**Proteome of mouse subcutaneous white adipose tissue with adipose-specific Emc3 deletion, alongside wild-type and floxed controls**

EMC3 is an essential subunit of the ER membrane protein complex, which inserts integral membrane proteins into the endoplasmic reticulum membrane. Subcutaneous white fat was collected from mice lacking Emc3 in adipose tissue through Cre-mediated deletion, from floxed mice without Cre, and from wild-type mice. White adipocytes store triglyceride in large lipid droplets.

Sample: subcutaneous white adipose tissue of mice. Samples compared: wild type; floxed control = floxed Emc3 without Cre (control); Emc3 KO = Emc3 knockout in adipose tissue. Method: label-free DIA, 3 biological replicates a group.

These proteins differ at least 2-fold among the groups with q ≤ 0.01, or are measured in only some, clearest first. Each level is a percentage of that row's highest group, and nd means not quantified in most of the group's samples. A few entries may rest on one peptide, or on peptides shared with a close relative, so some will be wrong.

Protein S100-A9 (S100a9): wild type = 94, floxed control = 100, Emc3 KO = 10; Acyl-coenzyme A synthetase ACSM3, mitochondrial (Acsm3): wild type = 46, floxed control = 14, Emc3 KO = 100; Acyl-coenzyme A diphosphatase FITM2 (Fitm2): wild type = 100, floxed control = 98, Emc3 KO = 16; ER membrane protein complex subunit 1 (Emc1): wild type = 100, floxed control = 75, Emc3 KO = 18; Spondin-1 (Spon1): wild type = 17, floxed control = 100, Emc3 KO = 17; Neprilysin (Mme): wild type = 58, floxed control = 27, Emc3 KO = 100; Collagen alpha-1(XIV) chain (Col14a1): wild type = 100, floxed control = 33, Emc3 KO = 100.

A handful of proteins pass the test for a difference among the groups. Among them, Emc1 and the lipid-droplet biogenesis factor Fitm2 are much lower in the knockout, consistent with loss of EMC function. The neutrophil protein S100a9 is also low in the knockout, but it comes from blood and immune cells within the fat pad and may reflect their varying content.